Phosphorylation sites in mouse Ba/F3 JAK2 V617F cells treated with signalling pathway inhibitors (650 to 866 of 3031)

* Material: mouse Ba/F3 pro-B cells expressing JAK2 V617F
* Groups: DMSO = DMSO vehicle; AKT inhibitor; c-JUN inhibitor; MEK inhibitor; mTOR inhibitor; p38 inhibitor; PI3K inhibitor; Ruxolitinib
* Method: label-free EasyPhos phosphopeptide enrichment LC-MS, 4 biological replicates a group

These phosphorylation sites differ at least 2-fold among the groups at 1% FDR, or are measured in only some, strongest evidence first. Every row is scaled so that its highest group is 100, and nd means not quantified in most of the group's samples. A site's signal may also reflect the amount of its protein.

gene	residue	accession	description	DMSO	AKT inhibitor	c-JUN inhibitor	MEK inhibitor	mTOR inhibitor	p38 inhibitor	PI3K inhibitor	Ruxolitinib
Tspyl2	S652 and/or S655	Q7TQI8	Testis-specific Y-encoded-like protein 2	86	100	75	78	72	13	19	100
Zc3h13	S379	E9Q784	Zinc finger CCCH domain-containing protein 13	16	15	99	97	97	100	87	99
Srrm2	T877	Q8BTI8	Serine/arginine repetitive matrix protein 2	35	nd	nd	65	nd	58	100	62
Mier3	S123	Q3UHF3	Mesoderm induction early response protein 3	50	43	44	27	51	43	53	100
Cep170	S925	Q6A065	Centrosomal protein of 170 kDa	23	47	77	100	41	38	17	42
Atg2a	S875 and/or S877	Q6P4T0	Autophagy-related protein 2 homolog A	73	68	49	100	76	59	29	82
Hnrnpa1	S286	P49312	Heterogeneous nuclear ribonucleoprotein A1	79	100	14	nd	39	99	nd	26
Tjp2	S265	Q9Z0U1	Tight junction protein 2	32	70	27	50	32	51	100	34
Itprid2	S745	Q922B9	Protein ITPRID2	51	79	77	68	100	76	69	35
Bnip3	T86	O55003	BCL2/adenovirus E1B 19 kDa protein-interacting protein 3	nd	89	61	nd	nd	80	100	16
Safb	S623	D3YXK2	Scaffold attachment factor B1	100	59	39	77	86	76	54	53
Peak1	S565	Q69Z38	Inactive tyrosine-protein kinase PEAK1	77	100	96	46	88	54	70	65
Gpalpp1	S104	Q69ZC8	GPALPP motifs-containing protein 1	61	45	61	40	52	67	48	100
Rps6kc1	S602	Q8BLK9	Ribosomal protein S6 kinase delta-1	36	76	100	nd	72	nd	78	89
Cep55	S434	Q8BT07	Centrosomal protein of 55 kDa	68	100	32	48	94	78	55	40
Ube4b	S101	Q9ES00	Ubiquitin conjugation factor E4 B	23	61	100	22	56	11	43	66
Ybx1	S163	P62960	Y-box-binding protein 1	81	63	30	100	49	48	55	58
Fryl	S1958	F8VQ05	FRY like transcription coactivator	nd	6	72	26	100	42	71	49
Map1s	S658 and/or T659	Q8C052	Microtubule-associated protein 1S	73	55	21	43	52	64	nd	100
Ralbp1	S29	Q62172	RalA-binding protein 1	96	67	95	100	26	76	81	70
Pcm1	S1495	Q9R0L6	Pericentriolar material 1 protein	100	13	nd	nd	nd	nd	nd	39
Dock2	S1729	Q8C3J5	Dedicator of cytokinesis protein 2	68	60	53	nd	82	100	10	51
Phactr4	S174	Q501J7	Phosphatase and actin regulator 4	67	50	nd	32	100	88	20	20
Tp53bp1	S579	P70399	TP53-binding protein 1	48	44	100	54	27	55	46	63
Lima1	S485	Q9ERG0	LIM domain and actin-binding protein 1	57	75	67	37	70	61	80	100
Glcci1	T340	Q8K3I9	Glucocorticoid-induced transcript 1 protein	100	67	40	99	98	93	93	92
Smg1	T3547	Q8BKX6	Serine/threonine-protein kinase SMG1	77	76	53	72	89	66	34	100
Abcc1	S918	O35379	Multidrug resistance-associated protein 1	12	10	23	50	30	nd	47	100
Dnttip2	S545	Q8R2M2	Deoxynucleotidyltransferase terminal-interacting protein 2	36	46	57	41	53	42	100	63
Arid4a	S933	F8VPQ2	AT-rich interactive domain-containing protein 4A	41	50	55	36	39	42	100	95
Nsfl1c	S140	Q9CZ44	NSFL1 cofactor p47	14	100	nd	10	16	76	34	nd
Gab2	S612	Q9Z1S8	GRB2-associated-binding protein 2	91	100	27	57	56	93	47	83
Cep55	S426	Q8BT07	Centrosomal protein of 55 kDa	66	67	57	20	100	54	36	42
Tjp2	S1136	Q9Z0U1	Tight junction protein 2	28	40	100	27	71	42	nd	19
Epb41l2	S38	O70318	Band 4.1-like protein 2	52	46	100	73	79	48	37	35
Dnmt1	S140	P13864	DNA (cytosine-5)-methyltransferase 1	37	77	61	27	70	53	100	30
Senp7	S12	Q8BUH8	Sentrin-specific protease 7	nd	nd	100	nd	75	nd	20	nd
Leo1	S280	Q5XJE5	RNA polymerase-associated protein LEO1	24	18	100	40	39	27	38	35
Gtse1	S73	Q8R080	G2 and S phase-expressed protein 1	68	100	38	32	65	89	48	49
Arhgef2	S952	Q60875	Rho guanine nucleotide exchange factor 2	19	16	70	17	100	77	55	35
Ctnnd1	S352	P30999	Catenin delta-1	100	29	27	20	35	29	25	nd
Rsf1	S528	E9Q4Y2		60	65	100	60	34	70	54	63
Bin2	S448	D3Z6Q9	Bridging integrator 2	81	74	18	78	67	79	94	100
Zdhhc5	S425	Q8VDZ4	Palmitoyltransferase ZDHHC5	80	100	31	10	71	45	33	68
Ptpn12	S748	P35831	Tyrosine-protein phosphatase non-receptor type 12	59	78	46	47	100	83	61	45
Mrpl30	S96	Q9D7N6	Large ribosomal subunit protein uL30m	56	35	100	36	56	25	35	23
Mllt6	S235	B1AR09	Myeloid/lymphoid or mixed-lineage leukemia; translocated to, 6	55	67	43	67	26	58	100	68
Smarcc1	S821	P97496	SWI/SNF complex subunit SMARCC1	37	48	100	49	81	46	76	31
Def6	S597	Q8C2K1	Differentially expressed in FDCP 6	54	71	53	43	44	36	65	100
Mdc1	S176	Q5PSV9	Mediator of DNA damage checkpoint protein 1	58	73	100	71	43	71	56	72
Nfix	S265	P70257	Nuclear factor 1 X-type	92	100	nd	nd	33	81	20	25
Trim33	S1134	Q99PP7	E3 ubiquitin-protein ligase TRIM33	63	81	60	32	80	73	100	51
Ppp1r7	S24	Q3UM45	Protein phosphatase 1 regulatory subunit 7	32	53	53	41	68	50	100	54
Niban1	S601	Q3UW53	Protein Niban 1	44	100	nd	40	nd	54	47	72
Acbd5	S395	Q5XG73	Acyl-CoA-binding domain-containing protein 5	100	99	43	80	68	76	nd	61
Mllt1	S347 and/or S349	Q9ERL0	Btk-PH-domain binding protein	44	55	99	65	55	79	44	100
Clk1	S139	P22518	Dual specificity protein kinase CLK1	79	71	99	31	65	92	52	100
Ncbp1	S22	Q3UYV9	Nuclear cap-binding protein subunit 1	48	96	54	30	100	86	44	57
Brd4	S1086	Q9ESU6	Bromodomain-containing protein 4	100	69	18	94	77	58	22	nd
Tcof1	T1114	O08784	Treacle protein	61	48	19	100	23	64	61	30
Kif18b	S558 and/or S561	Q6PFD6	Kinesin-like protein KIF18B	62	85	66	37	65	46	100	92
Srrm2	S2679	Q8BTI8	Serine/arginine repetitive matrix protein 2	41	31	35	100	16	81	48	76
Nsfl1c	S176	Q9CZ44	NSFL1 cofactor p47	94	65	36	33	47	62	75	100
Irf3	S171	P70671	Interferon regulatory factor 3	53	71	30	nd	89	100	82	nd
Acly	S455	Q91V92	ATP-citrate synthase	72	42	39	100	40	58	45	49
Arfgef2	T623	A2A5R2	Brefeldin A-inhibited guanine nucleotide-exchange protein 2	16	100	57	11	43	nd	14	13
Hnrnpul2	S166	Q00PI9	Heterogeneous nuclear ribonucleoprotein U-like protein 2	32	98	44	71	69	33	71	100
Mcm10	T225	Q0VBD2	Protein MCM10 homolog	48	87	22	76	67	77	48	100
Ogfr	S310	Q99PG2	Opioid growth factor receptor	33	48	38	55	nd	49	27	100
Rps6kc1	T603	Q8BLK9	Ribosomal protein S6 kinase delta-1	33	70	100	nd	67	nd	72	82
Ybx3	S328	Q9JKB3	Y-box-binding protein 3	42	46	100	61	98	38	69	54
Golga5	S130	Q9QYE6	Golgin subfamily A member 5	69	32	43	79	31	59	nd	100
Sin3b	S667 and/or S670	Q62141	Paired amphipathic helix protein Sin3b	62	85	72	34	71	68	47	100
Spns3	T511	Q9D232	Protein spinster homolog 3	88	98	100	81	94	40	88	88
Epn1	S416	Q80VP1	Epsin-1	64	100	23	61	78	30	58	89
Ubr5	S2479	Q80TP3	E3 ubiquitin-protein ligase UBR5	89	73	53	87	100	73	28	60
Caap1	S68	Q8VDY9	Caspase activity and apoptosis inhibitor 1	29	25	100	31	73	26	45	25
Cdk13	S526	Q69ZA1	Cyclin-dependent kinase 13	71	44	100	99	63	78	59	26
Dtl	T507	Q3TLR7	Denticleless protein homolog	58	55	100	22	82	22	52	37
Ercc6l	S852	Q8BHK9	DNA excision repair protein ERCC-6-like	42	85	52	40	88	80	100	34
Lbr	S101	Q3U9G9	Delta(14)-sterol reductase LBR	36	89	17	60	40	44	100	39
Srsf5	S247	O35326	Serine/arginine-rich splicing factor 5	58	60	47	56	38	52	100	68
Osbpl11	S179	Q8CI95	Oxysterol-binding protein-related protein 11	64	48	35	60	51	38	100	72
Sap30	S131	O88574	Histone deacetylase complex subunit SAP30	90	85	67	60	39	88	53	100
Zranb2	S153	Q9R020	Zinc finger Ran-binding domain-containing protein 2	36	39	100	43	61	37	67	29
Sp110	S175	Q8BVK9	Sp110 nuclear body protein	70	98	100	31	79	44	85	37
Tle4	S292	Q62441	Transducin-like enhancer protein 4	100	55	60	100	53	48	48	33
Ndrg3	S335	Q9QYF9	Protein NDRG3	93	21	38	44	20	100	56	36
Kat8	S42	Q9D1P2	Histone acetyltransferase KAT8	93	66	nd	57	85	64	22	100
Sipa1l1	S1528	Q8C0T5	Signal-induced proliferation-associated 1-like protein 1	90	20	94	79	100	97	87	55
Bclaf1	S523	Q8K019	Bcl-2-associated transcription factor 1	100	50	37	91	63	81	48	53
Brd9	S565	Q3UQU0	Bromodomain-containing protein 9	100	34	27	27	21	31	26	90
Akt1s1	T247	Q9D1F4	Proline-rich AKT1 substrate 1	58	35	43	100	37	84	37	nd
Fyb1	Y559	O35601	FYN-binding protein 1	69	100	nd	84	77	42	61	44
Nfrkb	S347	Q6PIJ4	Nuclear factor related to kappa-B-binding protein	55	77	100	54	nd	40	59	73
Srfbp1	S276	Q9CZ91	Serum response factor-binding protein 1	32	23	100	35	61	33	30	nd
Reps1	S708	O54916	RalBP1-associated Eps domain-containing protein 1	70	90	75	56	100	97	76	30
Pdcd11	S1470	Q6NS46	Protein RRP5 homolog	76	68	50	55	49	60	41	100
Chmp2b	S187	Q8BJF9	Charged multivesicular body protein 2b	55	39	26	nd	nd	33	36	100
Sos1	S1082	Q62245	Son of sevenless homolog 1	77	100	76	41	89	78	90	67
Ppp2r5d	S44	Q91V89	Serine/threonine-protein phosphatase 2A 56 kDa regulatory subunit	35	13	48	35	nd	16	100	59
Srrm2	S1455	Q8BTI8	Serine/arginine repetitive matrix protein 2	39	24	33	49	18	45	100	44
Ticrr	S1064	Q8BQ33	Treslin	100	63	42	94	51	81	46	62
Ccnyl1	S111	D3YUJ3	Cyclin-Y-like protein 1	34	54	nd	47	100	92	16	29
Atxn2l	S496	Q7TQH0	Ataxin-2-like protein	100	39	48	35	86	56	30	61
Ybx3	S2	Q9JKB3	Y-box-binding protein 3	89	54	44	100	57	43	60	71
Hnrnpm	S632	Q9D0E1	Heterogeneous nuclear ribonucleoprotein M	74	78	70	22	71	75	61	100
Mdc1	S291	Q5PSV9	Mediator of DNA damage checkpoint protein 1	30	40	54	40	57	49	78	100
Atp11c	S1123 and/or S1126	Q9QZW0	Phospholipid-transporting ATPase 11C	35	52	80	nd	44	nd	100	44
Vipas39	S122	Q8BGQ1	Spermatogenesis-defective protein 39 homolog	47	69	40	38	46	46	100	81
Cdk12	S322	Q14AX6	Cyclin-dependent kinase 12	25	59	56	60	40	32	52	100
Lrrfip1	S284	Q3UZ39	Leucine-rich repeat flightless-interacting protein 1	53	73	11	13	nd	nd	nd	100
Ehmt1	S81	Q5DW34	Histone-lysine N-methyltransferase EHMT1	100	31	33	97	29	81	42	38
Eme1	S15	Q8BJW7	Structure-specific endonuclease subunit EME1	53	81	100	38	75	52	84	73
Zc3h11a	S312	Q6NZF1	Zinc finger CCCH domain-containing protein 11A	60	38	100	47	68	38	49	nd
Sipa1l1	S1543	Q8C0T5	Signal-induced proliferation-associated 1-like protein 1	96	nd	14	nd	100	nd	nd	39
Arfgef2	S621	A2A5R2	Brefeldin A-inhibited guanine nucleotide-exchange protein 2	17	100	78	25	48	nd	22	13
Pip4k2b	S326	Q80XI4	Phosphatidylinositol 5-phosphate 4-kinase type-2 beta	92	83	42	31	83	100	49	64
Mcrs1	S282	Q99L90	Microspherule protein 1	52	71	100	34	73	70	57	63
Brf1	S552	Q8CFK2	Transcription factor IIIB 90 kDa subunit	100	58	75	74	64	15	65	32
Ncapd2	S575	Q8K2Z4	Condensin complex subunit 1	nd	49	100	68	87	41	41	34
Usp32	S1371	F8VPZ3	Ubiquitin carboxyl-terminal hydrolase 32	90	80	35	100	14	93	nd	48
Bod1l	S236	E9Q6J5	Biorientation of chromosomes in cell division protein 1-like 1	42	31	100	23	48	nd	33	58
Chek1	S317	O35280	Serine/threonine-protein kinase Chk1	89	53	100	86	41	86	65	69
Pak1ip1	S361	Q9DCE5	p21-activated protein kinase-interacting protein 1	100	55	51	88	38	73	53	87
Msn	S407	P26041	Moesin	nd	41	100	64	57	66	32	55
Mdn1	S4747	A2ANY6	Midasin	17	29	33	24	28	28	100	71
Trappc12	S314	Q8K2L8	Trafficking protein particle complex subunit 12	64	57	32	36	80	100	53	27
Pak2	S141	Q8CIN4	Serine/threonine-protein kinase PAK 2	82	90	62	92	100	90	44	69
Nop56	S554	Q9D6Z1	Nucleolar protein 56	53	86	100	37	95	56	54	78
Safb	S298	D3YXK2	Scaffold attachment factor B1	100	27	39	66	23	52	16	88
Zc3h13	S1526	E9Q784	Zinc finger CCCH domain-containing protein 13	47	54	100	30	49	66	56	74
Sumo2	S28	P61957	Small ubiquitin-related modifier 2	76	77	25	92	100	76	90	57
Tbc1d5	S796	Q80XQ2	TBC1 domain family member 5	56	41	27	nd	26	nd	26	100
Wiz	S1029	O88286	Protein Wiz	100	83	47	59	83	86	89	48
Rcsd1	S68	Q3UZA1	CapZ-interacting protein	nd	nd	25	79	83	77	100	41
Snx2	T104	Q9CWK8	Sorting nexin-2	45	100	38	29	68	58	98	68
Dgcr8	S373	Q9EQM6	Microprocessor complex subunit DGCR8	52	78	92	51	100	43	74	73
Dgcr8	S377	Q9EQM6	Microprocessor complex subunit DGCR8	64	81	97	38	100	55	83	75
Ibtk	S1019	Q6ZPR6	Inhibitor of Bruton tyrosine kinase	19	40	100	69	30	27	60	42
Micall2	S150	Q3TN34	MICAL-like protein 2	100	13	10	88	16	84	69	64
Jund	S253	P15066	Transcription factor JunD	70	100	55	72	77	83	40	77
Arhgef2	S959	Q60875	Rho guanine nucleotide exchange factor 2	59	67	78	41	100	69	71	47
Gata2	S192	O09100	Endothelial transcription factor GATA-2	77	43	90	100	68	71	65	51
Rps6	S235	P62754	Small ribosomal subunit protein eS6	85	33	nd	60	nd	100	nd	nd
Crtc3	S391	Q91X84	CREB-regulated transcription coactivator 3	100	64	41	33	66	91	51	35
Kdm4b	S629 and/or S630	Q91VY5	Lysine-specific demethylase 4B	100	53	nd	94	52	85	35	55
Srrm1	S207	Q52KI8	Serine/arginine repetitive matrix protein 1	47	70	38	60	45	58	100	58
Kmt2b	S866	O08550	Histone-lysine N-methyltransferase 2B	64	40	100	70	69	59	64	40
Arhgap11a	S708	Q80Y19	Rho GTPase-activating protein 11A	78	84	34	56	34	100	64	72
Eif4b	S459	Q8BGD9	Eukaryotic translation initiation factor 4B	76	37	44	31	45	61	100	57
Serbp1	S234	Q9CY58	SERPINE1 mRNA-binding protein 1	100	59	45	64	52	99	72	66
Tmem245	S327	B1AZA5	Transmembrane protein 245	33	100	62	41	94	12	15	56
Smarcc1	S356	P97496	SWI/SNF complex subunit SMARCC1	nd	71	nd	100	66	76	63	18
Brca1	S183 and/or S185 and/or S186	P48754	Breast cancer type 1 susceptibility protein homolog	34	86	41	84	63	60	43	100
Gmip	S238	Q6PGG2	GEM-interacting protein	80	67	35	94	55	100	85	99
Poldip3	S368	Q8BG81	Polymerase delta-interacting protein 3	100	45	44	84	77	74	66	54
Bmp2k	S685	Q91Z96	BMP-2-inducible protein kinase	32	100	34	96	nd	90	11	27
Pabir1	S186	Q9DB52	P2R1A-PPP2R2A-interacting phosphatase regulator 1	75	nd	98	66	100	67	30	53
Srrm1	S209	Q52KI8	Serine/arginine repetitive matrix protein 1	47	70	38	60	45	58	100	59
Arfgef2	S355	A2A5R2	Brefeldin A-inhibited guanine nucleotide-exchange protein 2	100	86	76	86	63	59	27	63
Sipa1l1	T1530	Q8C0T5	Signal-induced proliferation-associated 1-like protein 1	nd	100	nd	nd	17	17	nd	nd
Arfgef2	S1518	A2A5R2	Brefeldin A-inhibited guanine nucleotide-exchange protein 2	69	78	89	25	94	100	59	76
Slc3a2	T5	P10852	Amino acid transporter heavy chain SLC3A2	71	86	39	64	53	67	60	100
Zfp36l2	S428	P23949	mRNA decay activator protein ZFP36L2	40	78	100	42	52	28	52	96
Larp1	S845	Q6ZQ58	La-related protein 1	69	47	53	100	nd	94	20	55
Bysl	S169	O54825	Bystin	100	61	31	56	86	55	34	45
Acin1	S206 and/or S207	Q9JIX8	Apoptotic chromatin condensation inducer in the nucleus	100	25	nd	12	nd	34	15	nd
Rere	S600	Q80TZ9	Arginine-glutamic acid dipeptide repeats protein	57	46	100	nd	59	54	35	72
Inpp5d	S246	Q9ES52	Phosphatidylinositol 3,4,5-trisphosphate 5-phosphatase 1	84	67	100	26	69	75	59	62
Ostm1	S329	Q8BGT0	Osteopetrosis-associated transmembrane protein 1	nd	nd	37	40	44	nd	66	100
Brap	S116	Q99MP8	BRCA1-associated protein	100	67	41	90	48	80	45	79
Ralgapa1	T753	Q6GYP7	Ral GTPase-activating protein subunit alpha-1	49	97	100	77	84	45	51	32
Zc3hav1	S324	Q3UPF5	Zinc finger CCCH-type antiviral protein 1	34	89	61	83	63	100	76	60
Atf2	T53	P16951	Cyclic AMP-dependent transcription factor ATF-2	45	52	100	50	61	47	96	64
Chmp1a	S182	Q921W0	Charged multivesicular body protein 1a	nd	33	23	21	22	27	20	100
Clk3	S133	O35492	Dual specificity protein kinase CLK3	45	49	86	21	55	43	100	nd
Epn1	T415	Q80VP1	Epsin-1	79	100	23	61	80	30	58	83
Sap30	S138	O88574	Histone deacetylase complex subunit SAP30	83	85	67	60	39	88	52	100
Smarcc1	S800	P97496	SWI/SNF complex subunit SMARCC1	95	37	18	76	13	100	21	58
Hirip3	S152 and/or S153	Q8BLH7	HIRA-interacting protein 3	36	49	100	59	72	63	64	51
Slc38a1	S49	Q8K2P7	Sodium-coupled neutral amino acid symporter 1	36	32	100	25	85	23	48	26
Arid4a	S712	F8VPQ2	AT-rich interactive domain-containing protein 4A	61	42	85	51	72	16	100	37
Ybx1	T28	P62960	Y-box-binding protein 1	33	62	29	100	77	61	14	13
Rai1	S557	Q61818	Retinoic acid-induced protein 1	57	89	45	65	80	49	100	89
Ppig	S413	A2AR02	Peptidyl-prolyl cis-trans isomerase G	50	62	32	100	96	82	22	89
Brca1	S1137 and/or S1143	P48754	Breast cancer type 1 susceptibility protein homolog	65	93	31	54	65	73	52	100
Phf14	S828	Q9D4H9	PHD finger protein 14	nd	43	100	nd	63	42	50	44
Rnf213	S4654	E9Q555	E3 ubiquitin-protein ligase RNF213	32	25	nd	34	30	39	100	23
Rabep2	S176	Q91WG2	Rab GTPase-binding effector protein 2	81	89	40	92	77	71	28	100
Thrap3	S238	Q569Z6	Thyroid hormone receptor-associated protein 3	80	66	50	67	80	52	81	100
Rpl12	S38	P35979	Large ribosomal subunit protein uL11	100	91	95	85	93	90	33	58
Nfatc2	S328	Q60591	Nuclear factor of activated T-cells, cytoplasmic 2	100	58	55	88	67	87	60	43
Dnajc6	T685	Q80TZ3	Auxilin	53	78	38	44	89	19	100	62
Rbm39	S337	Q8VH51	RNA-binding protein 39	55	92	43	100	83	42	67	83
Iqce	S387	Q6PCQ0	IQ domain-containing protein E	30	nd	34	100	30	26	27	28
Iws1	S187	Q8C1D8	Protein IWS1 homolog	81	83	47	11	70	78	100	80
Bysl	S166	O54825	Bystin	100	62	32	57	88	56	35	46
Psen1	T370	P49769	Presenilin-1	27	88	85	100	93	80	91	63
Htatsf1	S621	Q8BGC0	17S U2 SnRNP complex component HTATSF1	28	42	51	35	52	48	100	54
Birc6	S584	O88738	Dual E2 ubiquitin-conjugating enzyme/E3 ubiquitin-protein ligase BIRC6	41	78	100	66	90	75	97	50
Jpt1	S87	P97825	Jupiter microtubule associated homolog 1	51	89	100	25	76	23	99	78
Rpl15	S97	Q9CZM2	Large ribosomal subunit protein eL15	40	46	100	47	67	49	41	40
Clk1	S137	P22518	Dual specificity protein kinase CLK1	69	76	100	36	75	88	57	96
Jund	S249	P15066	Transcription factor JunD	71	100	60	77	79	82	38	86
Eme1	T13	Q8BJW7	Structure-specific endonuclease subunit EME1	53	86	100	38	81	52	84	73
Arhgef2	S955	Q60875	Rho guanine nucleotide exchange factor 2	59	66	80	41	100	71	72	48
Tprn	S457	A2AI08	Taperin	60	58	76	58	68	68	32	100
Slc16a1	S230	P53986	Monocarboxylate transporter 1	58	54	100	40	74	58	52	45
Dtl	T515	Q3TLR7	Denticleless protein homolog	82	72	36	74	91	79	92	100
Srrm2	S470	Q8BTI8	Serine/arginine repetitive matrix protein 2	48	60	71	75	97	100	27	80
Htatsf1	S528	Q8BGC0	17S U2 SnRNP complex component HTATSF1	35	67	100	14	78	59	96	59
Acin1	S838	Q9JIX8	Apoptotic chromatin condensation inducer in the nucleus	73	46	66	100	53	97	48	42
Khdrbs1	T33	Q60749	KH domain-containing, RNA-binding, signal transduction-associated protein 1	nd	14	nd	100	12	nd	nd	nd
Suds3	S32 and/or S39	Q8BR65	Sin3 histone deacetylase corepressor complex component SDS3	88	63	49	100	58	64	37	53
Map1s	S670	Q8C052	Microtubule-associated protein 1S	48	99	32	45	92	100	100	48
L3mbtl3	T609	Q8BLB7	Lethal(3)malignant brain tumor-like protein 3	64	72	58	42	100	79	79	58